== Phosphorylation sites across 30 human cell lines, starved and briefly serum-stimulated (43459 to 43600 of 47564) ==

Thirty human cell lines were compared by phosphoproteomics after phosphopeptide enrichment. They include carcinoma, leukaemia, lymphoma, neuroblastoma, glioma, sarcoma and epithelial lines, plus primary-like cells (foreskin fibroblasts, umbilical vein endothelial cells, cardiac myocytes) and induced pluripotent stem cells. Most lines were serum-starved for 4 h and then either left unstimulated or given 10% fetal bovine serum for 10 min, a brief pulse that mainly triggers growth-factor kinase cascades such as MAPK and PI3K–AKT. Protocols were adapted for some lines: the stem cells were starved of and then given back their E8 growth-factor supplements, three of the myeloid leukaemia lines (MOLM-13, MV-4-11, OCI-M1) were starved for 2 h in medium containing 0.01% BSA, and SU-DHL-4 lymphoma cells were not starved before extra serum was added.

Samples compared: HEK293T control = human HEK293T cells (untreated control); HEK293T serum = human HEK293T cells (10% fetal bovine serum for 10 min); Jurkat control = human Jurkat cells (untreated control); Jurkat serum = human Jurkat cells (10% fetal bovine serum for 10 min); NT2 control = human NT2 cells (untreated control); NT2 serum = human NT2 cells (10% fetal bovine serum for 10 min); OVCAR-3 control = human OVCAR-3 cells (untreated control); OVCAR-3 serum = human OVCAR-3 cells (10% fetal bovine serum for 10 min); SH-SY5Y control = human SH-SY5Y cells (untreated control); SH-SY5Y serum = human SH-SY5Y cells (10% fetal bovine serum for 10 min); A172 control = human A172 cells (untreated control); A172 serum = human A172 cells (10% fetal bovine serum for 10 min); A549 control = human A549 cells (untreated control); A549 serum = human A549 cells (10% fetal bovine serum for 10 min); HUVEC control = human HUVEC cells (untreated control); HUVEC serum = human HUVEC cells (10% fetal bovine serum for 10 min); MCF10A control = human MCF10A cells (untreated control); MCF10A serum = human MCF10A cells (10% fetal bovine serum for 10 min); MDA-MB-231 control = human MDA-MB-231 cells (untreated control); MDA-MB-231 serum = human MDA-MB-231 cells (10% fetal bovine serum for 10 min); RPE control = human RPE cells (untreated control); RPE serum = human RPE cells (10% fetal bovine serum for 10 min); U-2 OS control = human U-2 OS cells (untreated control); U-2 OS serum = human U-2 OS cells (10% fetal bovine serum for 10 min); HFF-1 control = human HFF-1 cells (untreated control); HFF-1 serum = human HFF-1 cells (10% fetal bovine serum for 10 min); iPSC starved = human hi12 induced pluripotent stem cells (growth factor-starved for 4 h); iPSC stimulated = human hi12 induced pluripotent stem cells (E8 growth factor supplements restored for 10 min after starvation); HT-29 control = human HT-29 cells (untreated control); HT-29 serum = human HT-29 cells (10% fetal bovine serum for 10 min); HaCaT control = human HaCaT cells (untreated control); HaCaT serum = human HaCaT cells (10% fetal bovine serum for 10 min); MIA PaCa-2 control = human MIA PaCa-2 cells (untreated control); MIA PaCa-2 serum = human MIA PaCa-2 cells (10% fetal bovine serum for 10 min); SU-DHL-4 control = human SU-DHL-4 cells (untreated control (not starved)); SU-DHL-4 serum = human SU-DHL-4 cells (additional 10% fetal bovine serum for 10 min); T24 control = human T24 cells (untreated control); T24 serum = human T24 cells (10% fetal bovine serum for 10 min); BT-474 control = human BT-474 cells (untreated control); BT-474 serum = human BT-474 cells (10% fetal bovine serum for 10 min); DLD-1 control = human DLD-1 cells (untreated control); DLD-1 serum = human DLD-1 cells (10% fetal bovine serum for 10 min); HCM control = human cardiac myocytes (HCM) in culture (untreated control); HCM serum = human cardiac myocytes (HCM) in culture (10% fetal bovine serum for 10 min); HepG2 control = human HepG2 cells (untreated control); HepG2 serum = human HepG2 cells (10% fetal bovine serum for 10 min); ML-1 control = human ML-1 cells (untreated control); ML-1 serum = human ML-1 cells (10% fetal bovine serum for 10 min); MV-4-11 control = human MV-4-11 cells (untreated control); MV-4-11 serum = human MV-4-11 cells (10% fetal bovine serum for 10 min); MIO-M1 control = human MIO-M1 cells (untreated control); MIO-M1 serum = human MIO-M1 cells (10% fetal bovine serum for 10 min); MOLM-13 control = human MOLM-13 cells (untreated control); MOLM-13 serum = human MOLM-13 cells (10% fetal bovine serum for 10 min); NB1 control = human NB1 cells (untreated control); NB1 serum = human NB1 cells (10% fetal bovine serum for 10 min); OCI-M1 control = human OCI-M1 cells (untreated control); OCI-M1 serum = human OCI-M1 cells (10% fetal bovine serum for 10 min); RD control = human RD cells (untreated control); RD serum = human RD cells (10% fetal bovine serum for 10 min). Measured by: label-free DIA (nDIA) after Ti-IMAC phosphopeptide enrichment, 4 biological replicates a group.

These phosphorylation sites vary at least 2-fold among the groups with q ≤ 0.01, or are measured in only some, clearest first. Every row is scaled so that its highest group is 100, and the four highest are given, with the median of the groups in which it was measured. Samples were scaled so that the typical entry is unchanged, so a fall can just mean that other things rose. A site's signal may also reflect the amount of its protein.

• RASAL2 T952, Ras GTPase-activating protein nGAP [Q9UJF2]  DLD-1 control (100), DLD-1 serum (5)
• CLNS1A S102, Methylosome subunit pICln [P54105]  OVCAR-3 serum (100), OVCAR-3 control (20), MIA PaCa-2 control (9), MIA PaCa-2 serum (7)
• MTMR7 S595, Phosphatidylinositol-3-phosphate phosphatase MTMR7 [Q9Y216]  iPSC stimulated (100), SH-SY5Y serum (99), SH-SY5Y control (65), iPSC starved (54), median of 8 (53)
• BCOR Y186, BCL-6 corepressor [Q6W2J9]  SU-DHL-4 control (100), U-2 OS control (66), HFF-1 serum (50), MOLM-13 serum (29), median of 14 (20)
• RNFT1 S47, E3 ubiquitin-protein ligase RNFT1 [Q5M7Z0]  MOLM-13 control (100), MOLM-13 serum (36), OCI-M1 control (21), MV-4-11 control (18), median of 6 (18)
• ZZZ3 S606, ZZ-type zinc finger-containing protein 3 [Q8IYH5]  MOLM-13 control (100), MV-4-11 serum (47), MV-4-11 control (36), NB1 control (28), median of 10 (25)
• PLCG2 S751, 1-phosphatidylinositol 4,5-bisphosphate phosphodiesterase gamma-2 [P16885]  SU-DHL-4 control (100), SU-DHL-4 serum (63), MOLM-13 control (9), MOLM-13 serum (8)
• ARID1A T238, AT-rich interactive domain-containing protein 1A [O14497]  SH-SY5Y control (100), SH-SY5Y serum (69), SU-DHL-4 control (27), OCI-M1 serum (19), median of 6 (19)
• ZNF497 S98, Zinc finger protein 497 [Q6ZNH5]  HT-29 control (100), HT-29 serum (73), HepG2 serum (21), Jurkat control (21), median of 6 (21)
• ZMYND8 S33, MYND-type zinc finger-containing chromatin reader ZMYND8 [Q9ULU4]  T24 serum (100), HT-29 serum (80), HCM serum (79), A549 serum (79), median of 16 (55)
• TNFAIP1 S273, BTB/POZ domain-containing adapter for CUL3-mediated RhoA degradation protein 2 [Q13829]  U-2 OS serum (100), OVCAR-3 serum (72), OVCAR-3 control (11), U-2 OS control (10)
• DAPK1 T1053, Death-associated protein kinase 1 [P53355]  HUVEC serum (100), NT2 control (81), NT2 serum (48), iPSC stimulated (29), median of 8 (28)
• BCR S429, Breakpoint cluster region protein [P11274]  HUVEC serum (100), RPE serum (82), OCI-M1 serum (57), BT-474 control (57), median of 14 (35)
• RAD51AP1 Y13, RAD51-associated protein 1 [Q96B01]  NT2 serum (100), Jurkat serum (99), Jurkat control (57), NT2 control (21), median of 8 (20)
• SMCHD1 S1974, Structural maintenance of chromosomes flexible hinge domain-containing protein 1 [A6NHR9]  MV-4-11 control (100), MV-4-11 serum (53), SU-DHL-4 control (36), OCI-M1 control (18), median of 6 (18)
• IL1RAP S566, Interleukin-1 receptor accessory protein [Q9NPH3]  MV-4-11 control (100), MOLM-13 serum (72), MV-4-11 serum (57), OVCAR-3 control (47), median of 8 (35)
• ARAP1 S624, Arf-GAP with Rho-GAP domain, ANK repeat and PH domain-containing protein 1 [Q96P48]  T24 control (100), SU-DHL-4 control (88), SU-DHL-4 serum (86), NT2 control (50), median of 8 (33)
• MTMR1 S53, Phosphatidylinositol-3-phosphate phosphatase MTMR1 [Q13613]  MDA-MB-231 serum (100), T24 control (50), T24 serum (24), MDA-MB-231 control (7)
• NF1 Y863, Neurofibromin [P21359]  T24 control (100), SH-SY5Y control (83), HFF-1 control (68), RPE serum (60), median of 14 (41)
• CLUH S290, Clustered mitochondria protein homolog [O75153]  MOLM-13 control (100), MOLM-13 serum (89), OCI-M1 control (15), SU-DHL-4 serum (11), median of 6 (11)
• RAB34 T76, Ras-related protein Rab-34 [Q9BZG1]  MIO-M1 control (100), MIO-M1 serum (62), HCM control (19), HCM serum (10)
• GATAD2A S275, Transcriptional repressor p66-alpha [Q86YP4]  MIO-M1 serum (100), MIO-M1 control (8), MOLM-13 serum (7), MOLM-13 control (7)
• SARG T232, Specifically androgen-regulated gene protein [Q9BW04]  HaCaT serum (100), HaCaT control (68), MCF10A serum (31), HT-29 serum (25), median of 6 (25)
• CPSF6 S171, Cleavage and polyadenylation specificity factor subunit 6 [Q16630]  Jurkat control (100), Jurkat serum (42), MV-4-11 serum (15), MV-4-11 control (13)
• CLINT1 S227, Clathrin interactor 1 [Q14677]  OVCAR-3 serum (100), OVCAR-3 control (66), Jurkat control (29), Jurkat serum (11)
• POLR2B S861, DNA-directed RNA polymerase II subunit RPB2 [P30876]  MOLM-13 serum (100), MOLM-13 control (87), OVCAR-3 control (84), HepG2 serum (78), median of 14 (37)
• HMX1 T12, Homeobox protein HMX1 [Q9NP08]  NB1 control (100), BT-474 control (88), NB1 serum (79), BT-474 serum (57), median of 8 (33)
• MKI67 S2453, Proliferation marker protein Ki-67 [P46013]  U-2 OS serum (100), U-2 OS control (50), SU-DHL-4 serum (47), MOLM-13 serum (23), median of 6 (23)
• ALMS1 T2358, Centrosome-associated protein ALMS1 [Q8TCU4]  SH-SY5Y control (100), A549 serum (17), HEK293T control (17), SH-SY5Y serum (9), median of 6 (9)
• ACSL4 S67, Long-chain-fatty-acid--CoA ligase 4 [O60488]  HUVEC serum (100), HUVEC control (85), MDA-MB-231 serum (80), MDA-MB-231 control (60), median of 10 (43)
• WDR24 S598, GATOR2 complex protein WDR24 [Q96S15]  U-2 OS serum (100), SU-DHL-4 serum (54), U-2 OS control (51), SU-DHL-4 control (5)
• SH3PXD2B S742, SH3 and PX domain-containing protein 2B [A1X283]  MIO-M1 serum (100), HFF-1 control (91), HFF-1 serum (75), MIO-M1 control (58), median of 10 (32)
• TANC2 S1663, Protein TANC2 [Q9HCD6]  ML-1 control (100), ML-1 serum (8)
• TRIM72 S255, Tripartite motif-containing protein 72 [Q6ZMU5]  RD control (100), RD serum (87), MOLM-13 control (45), MOLM-13 serum (28)
• TMEM176B S254, Transmembrane protein 176B [Q3YBM2]  NB1 control (100), NB1 serum (77), HUVEC control (15), HUVEC serum (10)
• ARHGAP35 S1057, Rho GTPase-activating protein 35 [Q9NRY4]  BT-474 serum (100), RD serum (34), BT-474 control (13), RD control (7)
• ZNF622 T163, Cytoplasmic 60S subunit biogenesis factor ZNF622 [Q969S3]  iPSC starved (100), DLD-1 control (84), OVCAR-3 control (79), iPSC stimulated (78), median of 12 (49)
• CYFIP1 Y1054, Cytoplasmic FMR1-interacting protein 1 [Q7L576]  SU-DHL-4 control (100), SU-DHL-4 serum (89), NB1 control (25), NB1 serum (23)
• NAV1 S1184, Neuron navigator 1 [Q8NEY1]  NT2 control (100), RD serum (66), RD control (48), HEK293T control (16), median of 6 (16)
• PPP3CB S420, Serine/threonine-protein phosphatase 2B catalytic subunit beta isoform [P16298]  HCM control (100), HCM serum (69), ML-1 control (37), ML-1 serum (29), median of 6 (29)
• NPEPPS T809, Puromycin-sensitive aminopeptidase [P55786]  MCF10A control (100), HaCaT serum (67), HEK293T serum (63), iPSC stimulated (59), median of 10 (48)
• HDLBP Y358, Vigilin [Q00341]  Jurkat control (100), MV-4-11 serum (97), Jurkat serum (95), MV-4-11 control (77), median of 8 (59)
• KNL1 T517, Outer kinetochore KNL1 complex subunit KNL1 [Q8NG31]  RD serum (100), RD control (75), T24 control (17), T24 serum (14), median of 6 (14)
• SLC12A7 S997, Solute carrier family 12 member 7 [Q9Y666]  ML-1 serum (100), OVCAR-3 serum (90), BT-474 serum (55), U-2 OS serum (42), median of 8 (10)
• ZNF217 S411, Zinc finger protein 217 [O75362]  MIA PaCa-2 control (100), SU-DHL-4 serum (77), T24 serum (47), SU-DHL-4 control (37), median of 6 (37)
• TBC1D24 T464, TBC1 domain family member 24 [Q9ULP9]  HepG2 serum (100), HepG2 control (80), MIO-M1 serum (65), MIO-M1 control (64), median of 6 (64)
• TMEM214 T50, Transmembrane protein 214 [Q6NUQ4]  HCM serum (100), DLD-1 control (9), DLD-1 serum (6), HCM control (6)
• HIVEP3 S2073, Transcription factor HIVEP3 [Q5T1R4]  SU-DHL-4 serum (100), ML-1 control (96), SU-DHL-4 control (93), ML-1 serum (90), median of 10 (38)
• NELFE S179, Negative elongation factor E [P18615]  HaCaT control (100), SU-DHL-4 control (98), SU-DHL-4 serum (80), HaCaT serum (63), median of 6 (63)
• BOP1 S598, Ribosome biogenesis protein BOP1 [Q14137]  OCI-M1 control (100), DLD-1 control (96), DLD-1 serum (67), MV-4-11 serum (52), median of 16 (39)
• ZSCAN10 S222, Zinc finger and SCAN domain-containing protein 10 [Q96SZ4]  iPSC stimulated (100), iPSC starved (85), NT2 serum (51), NT2 control (28)
• TUBA1B T257, Tubulin alpha-1B chain [P68363]  OCI-M1 serum (100), OCI-M1 control (7)
• SETD1A T264, Histone-lysine N-methyltransferase SETD1A [O15047]  HEK293T control (100), HaCaT serum (84), OVCAR-3 control (70), HEK293T serum (60), median of 12 (26)
• PDS5A S1187, Sister chromatid cohesion protein PDS5 homolog A [Q29RF7]  BT-474 serum (100), MOLM-13 serum (49), iPSC stimulated (44), MOLM-13 control (32), median of 6 (32)
• CHEK1 S284, Serine/threonine-protein kinase Chk1 [O14757]  Jurkat control (100), NT2 serum (63), NT2 control (7), Jurkat serum (6)
• KHSRP Y149, Far upstream element-binding protein 2 [Q92945]  MIA PaCa-2 control (100), MIA PaCa-2 serum (18), MDA-MB-231 serum (10), MDA-MB-231 control (5)
• OTX1 S337, Homeobox protein OTX1 [P32242]  HepG2 serum (100), HepG2 control (7)
• DHRS1 Y94, Dehydrogenase/reductase SDR family member 1 [Q96LJ7]  SU-DHL-4 control (100), MOLM-13 serum (77), SU-DHL-4 serum (69), MOLM-13 control (50), median of 8 (45)
• KMT5C T422, Histone-lysine N-methyltransferase KMT5C [Q86Y97]  BT-474 control (100), BT-474 serum (92), MOLM-13 serum (64), HT-29 serum (54), median of 6 (54)
• PLEKHA4 Y332, Pleckstrin homology domain-containing family A member 4 [Q9H4M7]  HCM control (100), HFF-1 control (83), HCM serum (41), HFF-1 serum (36), median of 10 (17)
• BUD13 S370, BUD13 homolog [Q9BRD0]  Jurkat control (100), NT2 control (92), Jurkat serum (87), DLD-1 control (56), median of 8 (40)
• KMT2C S4009, Histone-lysine N-methyltransferase 2C [Q8NEZ4]  BT-474 serum (100), iPSC starved (23), BT-474 control (20), NB1 serum (16), median of 6 (16)
• ITPRID2 S437, Protein ITPRID2 [P28290]  HCM control (100), HUVEC control (53), HCM serum (51), HUVEC serum (33), median of 6 (33)
• SMC5 T987, Structural maintenance of chromosomes protein 5 [Q8IY18]  SU-DHL-4 control (100), OCI-M1 control (26), OCI-M1 serum (18), SU-DHL-4 serum (5)
• FMN2 T116, Formin-2 [Q9NZ56]  RD serum (100), A549 serum (82), A549 control (61), RD control (9)
• ARAP2 Y77, Arf-GAP with Rho-GAP domain, ANK repeat and PH domain-containing protein 2 [Q8WZ64]  OVCAR-3 serum (100), OVCAR-3 control (97), U-2 OS control (35), U-2 OS serum (12)
• SRFBP1 S351, Serum response factor-binding protein 1 [Q8NEF9]  MV-4-11 serum (100), BT-474 serum (88), MV-4-11 control (84), OVCAR-3 serum (50), median of 6 (50)
• KLF15 S193, Krueppel-like factor 15 [Q9UIH9]  HT-29 control (100), HT-29 serum (70), NT2 serum (43), HepG2 control (35), median of 6 (35)
• MTF2 S428, Metal-response element-binding transcription factor 2 [Q9Y483]  RD serum (100), MOLM-13 serum (90), HEK293T control (55), HEK293T serum (54), median of 10 (36)
• DCLK1 S313, Serine/threonine-protein kinase DCLK1 [O15075]  MDA-MB-231 control (100), MDA-MB-231 serum (6)
• MTUS2 S1345, Microtubule-associated tumor suppressor candidate 2 [Q5JR59]  HaCaT control (100), HaCaT serum (17)
• KMT2D S1854, Histone-lysine N-methyltransferase 2D [O14686]  NT2 serum (100), MOLM-13 serum (99), OVCAR-3 serum (94), iPSC starved (88), median of 32 (41)
• NIPBL T713, Nipped-B-like protein [Q6KC79]  SU-DHL-4 control (100), HaCaT control (85), SU-DHL-4 serum (73), HaCaT serum (72), median of 6 (72)
• MIS18A S227, Protein Mis18-alpha [Q9NYP9]  iPSC stimulated (100), iPSC starved (97), MDA-MB-231 control (79), OCI-M1 serum (73), median of 26 (48)
• DLK1 S375, Protein delta homolog 1 [P80370]  HepG2 control (100), HepG2 serum (97), SH-SY5Y serum (31), SH-SY5Y control (30)
• CASK S55, Peripheral plasma membrane protein CASK [O14936]  DLD-1 serum (100), SH-SY5Y control (75), SH-SY5Y serum (53), NB1 serum (45), median of 12 (34)
• SMAD9 T136, Mothers against decapentaplegic homolog 9 [O15198]  NB1 control (100), NB1 serum (61), SH-SY5Y control (26), SH-SY5Y serum (19)
• NSD1 T2612, Histone-lysine N-methyltransferase, H3 lysine-36 specific [Q96L73]  DLD-1 control (100), DLD-1 serum (7)
• DICER1 S1922, Endoribonuclease Dicer [Q9UPY3]  OVCAR-3 control (100), OVCAR-3 serum (80), HEK293T control (56), iPSC starved (19), median of 6 (19)
• TNS4 Y150, Tensin-4 [Q8IZW8]  MCF10A serum (100), MCF10A control (15)
• TBC1D9B S752, TBC1 domain family member 9B [Q66K14]  MCF10A serum (100), MCF10A control (7)
• ZFPM1 T423, Zinc finger protein ZFPM1 [Q8IX07]  OCI-M1 control (100), OCI-M1 serum (94), SH-SY5Y serum (37), SH-SY5Y control (21)
• FNBP4 S442, Formin-binding protein 4 [Q8N3X1]  MV-4-11 control (100), MV-4-11 serum (88), SU-DHL-4 control (72), SU-DHL-4 serum (34), median of 10 (23)
• XPC S351, DNA repair protein complementing XP-C cells [Q01831]  NT2 control (100), NT2 serum (83), MIO-M1 serum (50), MIO-M1 control (40), median of 10 (36)
• PDZRN3 S676, E3 ubiquitin-protein ligase PDZRN3 [Q9UPQ7]  HFF-1 control (100), HFF-1 serum (72), MIO-M1 control (24), MIO-M1 serum (13)
• CMC2 S77, COX assembly mitochondrial protein 2 homolog [Q9NRP2]  Jurkat control (100), Jurkat serum (36), ML-1 control (11), ML-1 serum (8)
• TACC1 S347, Transforming acidic coiled-coil-containing protein 1 [O75410]  HepG2 serum (100), HepG2 control (88), HFF-1 serum (26), HFF-1 control (9)
• EVI5 S687, Ecotropic viral integration site 5 protein homolog [O60447]  T24 control (100), T24 serum (10)
• SPIRE1 S545, Protein spire homolog 1 [Q08AE8]  RPE control (100), RPE serum (68), MIO-M1 serum (52), RD control (27), median of 8 (22)
• SPRY2 S11, Protein sprouty homolog 2 [O43597]  SH-SY5Y control (100), Jurkat control (92), RD control (76), MIA PaCa-2 control (70), median of 8 (56)
• TTBK1 S524, Tau-tubulin kinase 1 [Q5TCY1]  NB1 control (100), NB1 serum (99), SH-SY5Y serum (31), SH-SY5Y control (26)
• RCC1 S295, Regulator of chromosome condensation [P18754]  Jurkat serum (100), Jurkat control (73), HEK293T serum (62), HEK293T control (11)
• CEP170 T1535, Centrosomal protein of 170 kDa [Q5SW79]  RPE serum (100), NT2 control (79), RPE control (56), NT2 serum (5)
• SCLY S63, Selenocysteine lyase [Q96I15]  MDA-MB-231 serum (100), MDA-MB-231 control (92), A549 serum (56), A549 control (43), median of 12 (29)
• STARD7 S258, StAR-related lipid transfer protein 7, mitochondrial [Q9NQZ5]  MOLM-13 serum (100), MOLM-13 control (96), ML-1 control (43), HepG2 serum (42), median of 6 (42)
• CA2 T55, Carbonic anhydrase 2 [P00918]  OVCAR-3 control (100), OVCAR-3 serum (9)
• NCK1 T74, SH2/SH3 adapter protein NCK1 [P16333]  U-2 OS control (100), U-2 OS serum (51), SH-SY5Y serum (33), SH-SY5Y control (30), median of 8 (27)
• KATNIP Y478, Katanin-interacting protein [O60303]  BT-474 control (100), MV-4-11 serum (67), BT-474 serum (47), MV-4-11 control (45), median of 6 (45)
• NSD2 S518, Histone-lysine N-methyltransferase NSD2 [O96028]  OVCAR-3 serum (100), Jurkat serum (94), U-2 OS serum (90), U-2 OS control (85), median of 20 (38)
• SRSF11 S464, Serine/arginine-rich splicing factor 11 [Q05519]  SU-DHL-4 control (100), SU-DHL-4 serum (68), MIA PaCa-2 serum (15), MIA PaCa-2 control (13), median of 6 (13)
• CDKAL1 S18, Threonylcarbamoyladenosine tRNA methylthiotransferase [Q5VV42]  Jurkat serum (100), MOLM-13 control (54), Jurkat control (20), iPSC starved (14), median of 6 (14)
• IPO4 S876, Importin-4 [Q8TEX9]  iPSC stimulated (100), iPSC starved (73), HT-29 serum (29), HepG2 control (24), median of 6 (24)
• IRS2 S550, Insulin receptor substrate 2 [Q9Y4H2]  OVCAR-3 serum (100), ML-1 serum (63), ML-1 control (62), OVCAR-3 control (62), median of 6 (62)
• EEIG1 S247, Early estrogen-induced gene 1 protein [Q5T9C2]  HaCaT control (100), BT-474 control (82), BT-474 serum (74), A172 serum (50), median of 8 (48)
• TCOF1 S846, Treacle protein [Q13428]  DLD-1 serum (100), DLD-1 control (92), MCF10A serum (90), MCF10A control (57), median of 14 (27)
• CHD6 S2357, Chromodomain-helicase-DNA-binding protein 6 [Q8TD26]  RD serum (100), RD control (63), NT2 serum (55), iPSC stimulated (54), median of 20 (30)
• RBBP8NL S466, RBBP8 N-terminal-like protein [Q8NC74]  HT-29 control (100), BT-474 serum (90), BT-474 control (89), OVCAR-3 serum (52), median of 10 (40)
• PML S469, Protein PML [P29590]  ML-1 serum (100), A172 serum (61), A172 control (44), T24 control (13), median of 6 (13)
• PTPN6 S250, Tyrosine-protein phosphatase non-receptor type 6 [P29350]  MOLM-13 serum (100), MOLM-13 control (72), MV-4-11 serum (41), MV-4-11 control (22), median of 6 (22)
• EFR3A Y683, Protein EFR3 homolog A [Q14156]  MCF10A control (100), MCF10A serum (8)
• FBXW2 S45, F-box/WD repeat-containing protein 2 [Q9UKT8]  MCF10A control (100), MCF10A serum (50), SU-DHL-4 serum (15), SU-DHL-4 control (6)
• RIPOR2 S9, Rho family-interacting cell polarization regulator 2 [Q9Y4F9]  RD control (100), SU-DHL-4 serum (78), RD serum (66), HFF-1 serum (34), median of 10 (22)
• DNM2 Y125, Dynamin-2 [P50570]  OCI-M1 control (100), OCI-M1 serum (72), MOLM-13 control (60), MOLM-13 serum (14)
• BIRC5 S82, Baculoviral IAP repeat-containing protein 5 [O15392]  SU-DHL-4 control (100), SU-DHL-4 serum (10)
• STK10 S469, Serine/threonine-protein kinase 10 [O94804]  SU-DHL-4 control (100), SU-DHL-4 serum (69), RD control (69), MV-4-11 control (64), median of 14 (32)
• CACNA1H S558, Voltage-dependent T-type calcium channel subunit alpha-1H [O95180]  ML-1 control (100), ML-1 serum (96), U-2 OS serum (56), U-2 OS control (41), median of 6 (41)
• PLCB4 S521, 1-phosphatidylinositol 4,5-bisphosphate phosphodiesterase beta-4 [Q15147]  NB1 control (100), A172 control (92), NB1 serum (55), BT-474 serum (41), median of 8 (35)
• PPCS S198, Phosphopantothenate--cysteine ligase [Q9HAB8]  MIO-M1 serum (100), RPE control (79), RPE serum (65), HUVEC control (41), median of 10 (34)
• PIK3AP1 S174, Phosphoinositide 3-kinase adapter protein 1 [Q6ZUJ8]  MV-4-11 serum (100), MV-4-11 control (94), MOLM-13 control (68), MOLM-13 serum (67), median of 6 (67)
• CALD1 T735, Caldesmon [Q05682]  OVCAR-3 serum (100), OVCAR-3 control (12)
• CABLES1 S373, CDK5 and ABL1 enzyme substrate 1 [Q8TDN4]  RPE serum (100), HT-29 serum (40), RPE control (32), HT-29 control (6)
• CREB1 S129, Cyclic AMP-responsive element-binding protein 1 [P16220]  MDA-MB-231 control (100), MDA-MB-231 serum (7)
• LNX1 S484, E3 ubiquitin-protein ligase LNX [Q8TBB1]  DLD-1 control (100), DLD-1 serum (73), BT-474 control (21), BT-474 serum (17)
• VCP Y644, Transitional endoplasmic reticulum ATPase [P55072]  SU-DHL-4 serum (100), SU-DHL-4 control (91), MOLM-13 serum (90), MOLM-13 control (78), median of 6 (78)
• CRACD S978, Capping protein-inhibiting regulator of actin dynamics [Q6ZU35]  iPSC stimulated (100), HCM serum (97), iPSC starved (68), A172 serum (15), median of 6 (15)
• KCND1 S555, A-type voltage-gated potassium channel KCND1 [Q9NSA2]  iPSC starved (100), iPSC stimulated (75), HCM serum (63), HCM control (51), median of 6 (51)
• PRKCI S194, Protein kinase C iota type [P41743]  OVCAR-3 serum (100), iPSC stimulated (93), iPSC starved (33), OVCAR-3 control (7)
• IKZF2 S399, Zinc finger protein Helios [Q9UKS7]  Jurkat serum (100), Jurkat control (79), OCI-M1 control (12), OCI-M1 serum (8)
• TFG T393, Protein TFG [Q92734]  HCM control (100), MIO-M1 control (77), ML-1 control (72), DLD-1 control (66), median of 10 (23)
• MPLKIP T30, M-phase-specific PLK1-interacting protein [Q8TAP9]  HaCaT serum (100), HaCaT control (96), OVCAR-3 control (25), OVCAR-3 serum (20)
• ACLY T348, ATP-citrate synthase [P53396]  iPSC starved (100), MIA PaCa-2 control (86), HFF-1 control (60), iPSC stimulated (57), median of 14 (25)
• ULK1 S533, Serine/threonine-protein kinase ULK1 [O75385]  OVCAR-3 control (100), OVCAR-3 serum (76), Jurkat control (59), Jurkat serum (50), median of 8 (50)
• RPRD2 S99, Regulation of nuclear pre-mRNA domain-containing protein 2 [Q5VT52]  MOLM-13 serum (100), MOLM-13 control (65), OCI-M1 control (28), OCI-M1 serum (15)
• UNC5B T463, Netrin receptor UNC5B [Q8IZJ1]  NB1 serum (100), NB1 control (66), SH-SY5Y control (19), SH-SY5Y serum (15)
• MYSM1 S290, Deubiquitinase MYSM1 [Q5VVJ2]  iPSC stimulated (100), iPSC starved (8)
• ZNF185 Y134, Zinc finger protein 185 [O15231]  HaCaT serum (100), HaCaT control (8)
• SANBR S600, SANT and BTB domain regulator of class switch recombination [Q6NSI8]  HaCaT control (100), HaCaT serum (8)
• FDX1 S177, Adrenodoxin, mitochondrial [P10109]  HepG2 serum (100), MCF10A control (78), OCI-M1 control (67), MCF10A serum (51), median of 8 (50)
• LIFR Y807, Leukemia inhibitory factor receptor [P42702]  A549 serum (100), A549 control (57), T24 control (44), T24 serum (14)
• WRAP53 S64, Telomerase Cajal body protein 1 [Q9BUR4]  MOLM-13 serum (100), U-2 OS serum (72), iPSC starved (41), HaCaT control (31), median of 12 (19)
• BPTF S1160, Nucleosome-remodeling factor subunit BPTF [Q12830]  NT2 serum (100), SU-DHL-4 serum (46), NT2 control (43), RD control (27), median of 12 (18)
• TCF7L1 S169, Transcription factor 7-like 1 [Q9HCS4]  OVCAR-3 control (100), OVCAR-3 serum (85), NT2 control (61), iPSC starved (41), median of 8 (35)